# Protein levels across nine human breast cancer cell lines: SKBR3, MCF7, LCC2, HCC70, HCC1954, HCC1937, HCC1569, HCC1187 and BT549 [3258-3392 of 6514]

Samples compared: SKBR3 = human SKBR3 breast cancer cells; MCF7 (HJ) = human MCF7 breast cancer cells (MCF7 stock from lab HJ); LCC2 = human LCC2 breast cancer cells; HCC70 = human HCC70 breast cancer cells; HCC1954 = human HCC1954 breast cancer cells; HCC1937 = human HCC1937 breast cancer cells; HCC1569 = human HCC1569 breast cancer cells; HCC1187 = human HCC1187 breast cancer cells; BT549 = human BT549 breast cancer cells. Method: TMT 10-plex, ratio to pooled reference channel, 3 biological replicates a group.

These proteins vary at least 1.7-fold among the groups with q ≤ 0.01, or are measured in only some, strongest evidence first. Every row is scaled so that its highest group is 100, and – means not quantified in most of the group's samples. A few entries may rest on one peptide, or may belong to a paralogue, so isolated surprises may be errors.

| gene | accession | protein | SKBR3 | MCF7 (HJ) | LCC2 | HCC70 | HCC1954 | HCC1937 | HCC1569 | HCC1187 | BT549 |
| --- | --- | --- | --- | --- | --- | --- | --- | --- | --- | --- | --- |
| NEDD4 | P46934 | E3 ubiquitin-protein ligase NEDD4 | 62 | 56 | 74 | 47 | 71 | 64 | 54 | 43 | 100 |
| SPATA20 | Q8TB22 | Spermatogenesis-associated protein 20 | 58 | 100 | 92 | 45 | 47 | 56 | 83 | 42 | 46 |
| INPP5A | Q14642 | Inositol polyphosphate-5-phosphatase A | 100 | 71 | 66 | 43 | 56 | 77 | 51 | 48 | 39 |
| MTMR2 | Q13614 | Phosphatidylinositol-3,5-bisphosphate 3-phosphatase MTMR2 | 85 | 42 | 48 | 76 | 73 | 98 | 100 | 90 | 66 |
| CDYL | Q9Y232 | Chromodomain Y-like protein | 62 | 84 | 100 | 70 | 89 | 46 | 79 | 92 | 67 |
| IFT74 | Q96LB3 | Intraflagellar transport protein 74 homolog | 71 | 79 | 72 | 76 | 54 | 60 | 67 | 44 | 100 |
| ARHGAP32 | A7KAX9 | Rho GTPase-activating protein 32 | 89 | 49 | 51 | 74 | 52 | 60 | 53 | 100 | 46 |
| SLC25A29 | Q8N8R3 | Mitochondrial basic amino acids transporter | 41 | 100 | 99 | 73 | 60 | 55 | 51 | 69 | 66 |
| DPH5 | Q9H2P9 | Diphthine methyl ester synthase | 66 | 43 | 62 | 65 | 69 | 100 | 47 | 45 | 83 |
| MT-ND5 | P03915 | NADH-ubiquinone oxidoreductase chain 5 | 100 | 68 | 67 | 54 | 55 | 38 | 60 | 58 | 59 |
| FAM241B | Q96D05 | Protein FAM241B | 37 | 42 | 60 | 43 | 49 | 46 | 41 | 100 | 36 |
| AMD1 | P17707 | S-adenosylmethionine decarboxylase proenzyme | 51 | 39 | 55 | 45 | 79 | 63 | 100 | 97 | 83 |
| MVB12B | Q9H7P6 | Multivesicular body subunit 12B | 75 | 100 | 71 | 39 | 66 | 48 | 49 | 91 | 38 |
| CIAPIN1 | Q6FI81 | Anamorsin | 100 | 61 | 78 | 75 | 85 | 81 | 46 | 60 | 64 |
| FAM210B | Q96KR6 | Protein FAM210B, mitochondrial | 100 | 33 | 34 | 20 | 35 | 22 | 39 | 21 | 23 |
| DHX32 | Q7L7V1 | Putative pre-mRNA-splicing factor ATP-dependent RNA helicase DHX32 | 100 | 87 | 83 | 61 | 66 | 66 | 52 | 52 | 41 |
| BROX | Q5VW32 | BRO1 domain-containing protein BROX | 72 | 63 | 58 | 100 | 63 | 65 | 64 | 63 | 46 |
| CENPH | Q9H3R5 | Centromere protein H | 40 | 74 | 79 | 79 | 76 | 72 | 100 | 61 | 90 |
| PRELID3B | Q9Y3B1 | PRELI domain containing protein 3B | 78 | 78 | 70 | 48 | 100 | 55 | 50 | 37 | 44 |
| PLEKHG5 | O94827 | Pleckstrin homology domain-containing family G member 5 | 43 | 31 | 37 | 26 | 29 | 60 | 47 | 100 | 38 |
| MCM10 | Q7L590 | Protein MCM10 homolog | 46 | 52 | 59 | 100 | 53 | 77 | 65 | 80 | 69 |
| CRTC1 | Q6UUV9 | CREB-regulated transcription coactivator 1 | 36 | 61 | 54 | 38 | 35 | 53 | 37 | 100 | 42 |
| UFM1 | P61960 | Ubiquitin-fold modifier 1 | 69 | 77 | 100 | 54 | 67 | 49 | 47 | 57 | 59 |
| NMES1 | Q9C002 | Normal mucosa of esophagus-specific gene 1 protein | 43 | 33 | 34 | 66 | 100 | 91 | 40 | 51 | 72 |
| PI4K2A | Q9BTU6 | Phosphatidylinositol 4-kinase type 2-alpha | 41 | 58 | 46 | 51 | 55 | 61 | 59 | 52 | 100 |
| NTMT1 | Q9BV86 | N-terminal Xaa-Pro-Lys N-methyltransferase 1 | 70 | 96 | 72 | 47 | 67 | 61 | 57 | 54 | 100 |
| MAP2K7 | O14733 | Dual specificity mitogen-activated protein kinase kinase 7 | 67 | 54 | 64 | 45 | 56 | 58 | 68 | 100 | 54 |
| STRIP2 | Q9ULQ0 | Striatin-interacting protein 2 | 39 | 43 | 35 | 84 | 65 | 100 | 59 | 51 | 68 |
| SEZ6L2 | Q6UXD5 | Seizure 6-like protein 2 | 44 | 100 | 62 | 65 | 47 | 80 | 86 | 40 | 70 |
| GAPDH | P04406 | Glyceraldehyde-3-phosphate dehydrogenase | 100 | 68 | 61 | 55 | 70 | 69 | 57 | 51 | 47 |
| GPRASP2 | Q96D09 | G-protein coupled receptor-associated sorting protein 2 | 41 | 79 | 100 | 38 | 57 | 47 | 66 | 62 | 60 |
| CKAP2 | Q8WWK9 | Cytoskeleton-associated protein 2 | 45 | 50 | 49 | 61 | 83 | 63 | 51 | 81 | 100 |
| ARHGEF3 | Q9NR81 | Rho guanine nucleotide exchange factor 3 | 69 | 49 | 46 | 100 | 68 | 61 | 66 | 37 | 37 |
| OGA | O60502 | Protein O-GlcNAcase | 48 | 86 | 69 | 63 | 64 | 51 | 69 | 100 | 87 |
| GALNT12 | Q8IXK2 | Polypeptide N-acetylgalactosaminyltransferase 12 | 65 | 50 | 100 | 78 | 65 | 95 | 49 | 46 | 42 |
| WWOX | Q9NZC7 | WW domain-containing oxidoreductase | 65 | 100 | 67 | 59 | 52 | 67 | 48 | 46 | 44 |
| UPRT | Q96BW1 | Uracil phosphoribosyltransferase homolog | 63 | 60 | 52 | 39 | 73 | 61 | 100 | 93 | 75 |
| TMED3 | Q9Y3Q3 | Transmembrane emp24 domain-containing protein 3 | 64 | 84 | 66 | 58 | 46 | 51 | 100 | 57 | 47 |
| DDHD1 | Q8NEL9 | Phospholipase DDHD1 | 56 | 100 | 90 | 42 | 69 | 57 | 44 | 46 | 53 |
| TMEM192 | Q8IY95 | Transmembrane protein 192 | 59 | 64 | 68 | 43 | 37 | 60 | 75 | 51 | 100 |
| DTL | Q9NZJ0 | Denticleless protein homolog | 70 | 39 | 62 | 47 | 74 | 100 | 61 | 51 | 53 |
| ALDH1L1 | O75891 | Cytosolic 10-formyltetrahydrofolate dehydrogenase | 90 | 28 | 28 | 61 | 30 | 69 | 100 | 37 | 40 |
| KNSTRN | Q9Y448 | Small kinetochore-associated protein | 71 | 45 | 53 | 44 | 100 | 72 | 51 | 64 | 66 |
| SLC25A1 | P53007 | Tricarboxylate transport protein, mitochondrial | 100 | 69 | 77 | 81 | 50 | 51 | 83 | 53 | 51 |
| NAXD | Q8IW45 | ATP-dependent (S)-NAD(P)H-hydrate dehydratase | 100 | 47 | 44 | 51 | 45 | 69 | 68 | 54 | 46 |
| JAK2 | O60674 | Tyrosine-protein kinase JAK2 | 37 | 65 | 36 | 87 | 100 | 50 | 50 | 46 | 80 |
| NPDC1 | Q9NQX5 | Neural proliferation differentiation and control protein 1 | 72 | 79 | 64 | 52 | 44 | 36 | 24 | 37 | 100 |
| UTP25 | Q68CQ4 | U3 small nucleolar RNA-associated protein 25 homolog | 96 | 49 | 69 | 57 | 95 | 69 | 100 | 65 | 80 |
| TPPP3 | Q9BW30 | Tubulin polymerization-promoting protein family member 3 | 23 | 52 | 37 | 100 | 57 | 32 | 27 | 27 | 27 |
| TPX2 | Q9ULW0 | Targeting protein for Xklp2 | 49 | 55 | 91 | 77 | 77 | 98 | 100 | 85 | 89 |
| SAMD11 | Q96NU1 | Sterile alpha motif domain-containing protein 11 | 30 | 68 | 100 | 45 | 25 | 23 | 27 | 28 | 25 |
| PDHX | O00330 | Pyruvate dehydrogenase protein X component, mitochondrial | 100 | 47 | 56 | 47 | 63 | 54 | 61 | 66 | 59 |
| COPS7A | Q9UBW8 | COP9 signalosome complex subunit 7a | 100 | 70 | 68 | 70 | 94 | 84 | 47 | 62 | 68 |
| PCDHB2 | Q9Y5E7 | Protocadherin beta-2 | 36 | 47 | 26 | 54 | 31 | 57 | 57 | 100 | 76 |
| HSPE1 | P61604 | 10 kDa heat shock protein, mitochondrial | 64 | 61 | 60 | 53 | 50 | 100 | 84 | 52 | 49 |
| RTCA | O00442 | RNA 3'-terminal phosphate cyclase | 100 | 50 | 51 | 63 | 78 | 80 | 48 | 45 | 83 |
| MAK16 | Q9BXY0 | Protein MAK16 homolog | 65 | 63 | 72 | 40 | 61 | 58 | 67 | 71 | 100 |
| SNX7 | Q9UNH6 | Sorting nexin-7 | 93 | 76 | 48 | 96 | 74 | 95 | 80 | 56 | 100 |
| GDE1 | Q9NZC3 | Glycerophosphodiester phosphodiesterase 1 | 61 | 74 | 62 | 100 | 49 | 57 | 35 | 66 | 71 |
| ASXL1 | Q8IXJ9 | Polycomb group protein ASXL1 | 31 | 38 | 43 | 52 | 53 | 64 | 100 | 69 | 71 |
| SEC23B | Q15437 | Protein transport protein Sec23B | 100 | 53 | 55 | 53 | 47 | 52 | 62 | 58 | 48 |
| MPDZ | O75970 | Multiple PDZ domain protein | 45 | 61 | 63 | 95 | 100 | 50 | 76 | 72 | 75 |
| ARHGAP39 | Q9C0H5 | Rho GTPase-activating protein 39 | 45 | 64 | 67 | 46 | 46 | 73 | 64 | 73 | 100 |
| STXBP5 | Q5T5C0 | Syntaxin-binding protein 5 | 94 | 88 | 60 | 72 | 71 | 46 | 43 | 52 | 100 |
| WWC1 | Q8IX03 | Protein KIBRA | 83 | 85 | 100 | 59 | 73 | 82 | 50 | 53 | 44 |
| MED1 | Q15648 | Mediator of RNA polymerase II transcription subunit 1 | 100 | 48 | 60 | 47 | 56 | 56 | 55 | 57 | 56 |
| TECR | Q9NZ01 | Very-long-chain enoyl-CoA reductase | 56 | 73 | 48 | 100 | 66 | 85 | 58 | 86 | 61 |
| ING4 | Q9UNL4 | Inhibitor of growth protein 4 | 39 | 57 | 48 | 64 | 48 | 73 | 86 | 100 | 72 |
| PDE8A | O60658 | High affinity cAMP-specific and IBMX-insensitive 3',5'-cyclic phosphodiesterase 8A | 54 | 85 | 56 | 56 | 51 | 44 | 100 | 59 | 43 |
| TWNK | Q96RR1 | Twinkle mtDNA helicase | 49 | 46 | 58 | 45 | 55 | 60 | 71 | 52 | 100 |
| L3MBTL3 | Q96JM7 | Lethal(3)malignant brain tumor-like protein 3 | 37 | 50 | 52 | 55 | 72 | 36 | 55 | 100 | 91 |
| UBE2Z | Q9H832 | Ubiquitin-conjugating enzyme E2 Z | 45 | 100 | 71 | 50 | 54 | 51 | 56 | 46 | 54 |
| TXNRD1 | Q16881 | Thioredoxin reductase 1, cytoplasmic | 100 | 48 | 62 | 61 | 80 | 66 | 61 | 62 | 97 |
| KPNA3 | O00505 | Importin subunit alpha-4 | 76 | 74 | 60 | 60 | 84 | 49 | 53 | 91 | 100 |
| PIK3CB | P42338 | Phosphatidylinositol 4,5-bisphosphate 3-kinase catalytic subunit beta isoform | 57 | 75 | 64 | 100 | 63 | 52 | 90 | 48 | 54 |
| SPATS2 | Q86XZ4 | Spermatogenesis-associated serine-rich protein 2 | 59 | 83 | 100 | 64 | 48 | 79 | 85 | 92 | 88 |
| ALDH3A2 | P51648 | Aldehyde dehydrogenase family 3 member A2 | 73 | 51 | 68 | 68 | 95 | 100 | 50 | 91 | 57 |
| DIXDC1 | Q155Q3 | Dixin | 68 | 27 | 33 | 38 | 35 | 34 | 100 | 39 | 48 |
| NEDD4L | Q96PU5 | E3 ubiquitin-protein ligase NEDD4-like | 59 | 70 | 52 | 99 | 100 | 68 | 57 | 86 | 41 |
| HSPH1 | Q92598 | Heat shock protein 105 kDa | 70 | 59 | 86 | 48 | 83 | 83 | 57 | 64 | 100 |
| ACOT7 | O00154 | Cytosolic acyl coenzyme A thioester hydrolase | 100 | 86 | 64 | 93 | 98 | 93 | 49 | 71 | 90 |
| TMEM106C | Q9BVX2 | Transmembrane protein 106C | 38 | 44 | 58 | 46 | 37 | 43 | 42 | 44 | 100 |
| HOOK2 | Q96ED9 | Protein Hook homolog 2 | 73 | 100 | 93 | 90 | 66 | 78 | 61 | 80 | 48 |
| CSGALNACT2 | Q8N6G5 | Chondroitin sulfate N-acetylgalactosaminyltransferase 2 | 47 | 36 | 43 | 41 | 45 | 49 | 42 | 50 | 100 |
| DOLK | Q9UPQ8 | Dolichol kinase | 61 | 100 | 66 | 69 | 85 | 72 | 28 | 47 | 96 |
| AKTIP | Q9H8T0 | AKT-interacting protein | 100 | 60 | 58 | 68 | 80 | 82 | 44 | 57 | 43 |
| MYDGF | Q969H8 | Myeloid-derived growth factor | 58 | 49 | 43 | 61 | 48 | 55 | 88 | 47 | 100 |
| TCAF2 | A6NFQ2 | TRPM8 channel-associated factor 2 | 100 | 72 | 54 | 94 | 55 | 49 | 47 | 65 | 47 |
| TCEA2 | Q15560 | Transcription elongation factor A protein 2 | 38 | 100 | 48 | 58 | 37 | 41 | 53 | 62 | 39 |
| MAP1A | P78559 | Microtubule-associated protein 1A | 36 | 41 | 40 | 34 | 37 | 40 | 37 | 36 | 100 |
| MEMO1 | Q9Y316 | Protein MEMO1 | 100 | 64 | 65 | 53 | 75 | 68 | 56 | 52 | 47 |
| TJAP1 | Q5JTD0 | Tight junction-associated protein 1 | 47 | 59 | 63 | 56 | 62 | 100 | 99 | 59 | 89 |
| MTHFD1L | Q6UB35 | Monofunctional C1-tetrahydrofolate synthase, mitochondrial | 51 | 72 | 79 | 56 | 82 | 67 | 62 | 47 | 100 |
| B3GNT3 | Q9Y2A9 | N-acetyllactosaminide beta-1,3-N-acetylglucosaminyltransferase 3 | 81 | 32 | 40 | 51 | 61 | 100 | 72 | 32 | 31 |
| BCOR | Q6W2J9 | BCL-6 corepressor | 100 | 56 | 85 | 49 | 51 | 50 | 75 | 62 | 56 |
| C1orf210 | Q8IVY1 | Type III endosome membrane protein TEMP | 31 | 38 | 28 | 100 | 33 | 61 | 22 | 57 | 28 |
| PEAK1 | Q9H792 | Inactive tyrosine-protein kinase PEAK1 | 46 | 68 | 43 | 76 | 62 | 62 | 100 | 72 | 67 |
| HSD17B12 | Q53GQ0 | Very-long-chain 3-oxoacyl-CoA reductase | 80 | 49 | 53 | 90 | 78 | 88 | 85 | 100 | 59 |
| PLK2 | Q9NYY3 | Serine/threonine-protein kinase PLK2 | 34 | 38 | 35 | 43 | 49 | 47 | 35 | 37 | 100 |
| STX8 | Q9UNK0 | Syntaxin-8 | 66 | 76 | 59 | 43 | 65 | 61 | 62 | 46 | 100 |
| TMED5 | Q9Y3A6 | Transmembrane emp24 domain-containing protein 5 | 81 | 54 | 62 | 95 | 46 | 100 | 75 | 75 | 82 |
| C18orf32 | Q8TCD1 | UPF0729 protein C18orf32 | 55 | 63 | 77 | 84 | 57 | 39 | 67 | 90 | 100 |
| STOML2 | Q9UJZ1 | Stomatin-like protein 2, mitochondrial | 66 | 60 | 48 | 95 | 53 | 72 | 72 | 62 | 100 |
| ATG16L1 | Q676U5 | Autophagy-related protein 16-1 | 94 | 94 | 100 | 95 | 97 | 72 | 73 | 46 | 97 |
| GNB1 | P62873 | Guanine nucleotide-binding protein G(I)/G(S)/G(T) subunit beta-1 | 93 | 82 | 48 | 81 | 79 | 66 | 55 | 89 | 100 |
| PRKAR2A | P13861 | cAMP-dependent protein kinase type II-alpha regulatory subunit | 100 | 60 | 57 | 65 | 73 | 74 | 59 | 46 | 70 |
| NDUFB9 | Q9Y6M9 | NADH dehydrogenase [ubiquinone] 1 beta subcomplex subunit 9 | 100 | 57 | 65 | 39 | 47 | 42 | 50 | 42 | 45 |
| PNKP | Q96T60 | Bifunctional polynucleotide phosphatase/kinase | 100 | 70 | 70 | 67 | 69 | 66 | 45 | 51 | 47 |
| PI4KB | Q9UBF8 | Phosphatidylinositol 4-kinase beta | 64 | 66 | 70 | 51 | 55 | 41 | 50 | 100 | 53 |
| STK38 | Q15208 | Serine/threonine-protein kinase 38 | 63 | 86 | 66 | 73 | 84 | 71 | 44 | 100 | 67 |
| BAG5 | Q9UL15 | BAG family molecular chaperone regulator 5 | 61 | 84 | 100 | 75 | 72 | 78 | 47 | 87 | 76 |
| MICAL1 | Q8TDZ2 | [F-actin]-monooxygenase MICAL1 | 55 | 70 | 52 | 83 | 43 | 54 | 81 | 85 | 100 |
| INPPL1 | O15357 | Phosphatidylinositol 3,4,5-trisphosphate 5-phosphatase 2 | 80 | 100 | 73 | 57 | 54 | 49 | 90 | 77 | 63 |
| ARID4A | P29374 | AT-rich interactive domain-containing protein 4A | 49 | 100 | 82 | 65 | 43 | 45 | 60 | 49 | 51 |
| HSPD1 | P10809 | 60 kDa heat shock protein, mitochondrial | 68 | 62 | 75 | 48 | 56 | 100 | 73 | 57 | 49 |
| POMP | Q9Y244 | Proteasome maturation protein | 86 | 87 | 71 | 44 | 70 | 100 | 52 | 54 | 66 |
| EIF4B | P23588 | Eukaryotic translation initiation factor 4B | 68 | 75 | 100 | 50 | 63 | 60 | 62 | 48 | 55 |
| CRBN | Q96SW2 | Protein cereblon | 57 | 81 | 100 | 45 | 59 | 76 | 93 | 68 | 66 |
| AK3 | Q9UIJ7 | GTP:AMP phosphotransferase AK3, mitochondrial | 66 | 99 | 78 | 94 | 77 | 59 | 64 | 49 | 100 |
| TIGD2 | Q4W5G0 | Tigger transposable element-derived protein 2 | 100 | 49 | 68 | 69 | 67 | 68 | 71 | 55 | 37 |
| DUS1L | Q6P1R4 | tRNA-dihydrouridine(16/17) synthase [NAD(P)(+)]-like | 100 | 79 | 81 | 59 | 70 | 52 | 50 | 67 | 43 |
| EFR3B | Q9Y2G0 | Protein EFR3 homolog B | 100 | 62 | 48 | 36 | 40 | 35 | 82 | 43 | 71 |
| ETFA | P13804 | Electron transfer flavoprotein subunit alpha, mitochondrial | 53 | 100 | 88 | 87 | 87 | 93 | 66 | 57 | 50 |
| RBM19 | Q9Y4C8 | Probable RNA-binding protein 19 | 100 | 74 | 82 | 53 | 62 | 62 | 71 | 48 | 63 |
| ARID3A | Q99856 | AT-rich interactive domain-containing protein 3A | 49 | 100 | 46 | 35 | 29 | 38 | 43 | 32 | 45 |
| NCK2 | O43639 | Cytoplasmic protein NCK2 | 61 | 53 | 49 | 89 | 69 | 78 | 60 | 100 | 50 |
| NTPCR | Q9BSD7 | Cancer-related nucleoside-triphosphatase | 57 | 56 | 60 | 70 | 46 | 66 | 100 | 54 | 53 |
| DZIP3 | Q86Y13 | E3 ubiquitin-protein ligase DZIP3 | 33 | 52 | 57 | 62 | 51 | 81 | 100 | 76 | 72 |
| OGDH | Q02218 | 2-oxoglutarate dehydrogenase complex component E1 | 100 | 64 | 51 | 63 | 54 | 65 | 44 | 55 | 67 |
| RHOF | Q9HBH0 | Rho-related GTP-binding protein RhoF | 54 | 96 | 48 | 50 | 67 | 100 | 55 | 36 | 50 |
| ATP11A | P98196 | Phospholipid-transporting ATPase IH | 59 | 55 | 38 | 66 | 67 | 74 | 55 | 100 | 79 |
| LRP8 | Q14114 | Low-density lipoprotein receptor-related protein 8 | 95 | 43 | 59 | 72 | 83 | 55 | 71 | 93 | 100 |
| SHFL | Q9NUL5 | Shiftless antiviral inhibitor of ribosomal frameshifting protein | 41 | 42 | 38 | 58 | 41 | 50 | 100 | 85 | 56 |
| RIPK2 | O43353 | Receptor-interacting serine/threonine-protein kinase 2 | 46 | 52 | 53 | 54 | 100 | 82 | 63 | 57 | 72 |
| SGMS1 | Q86VZ5 | Phosphatidylcholine:ceramide cholinephosphotransferase 1 | 35 | 51 | 45 | 100 | 64 | 53 | 35 | 55 | 89 |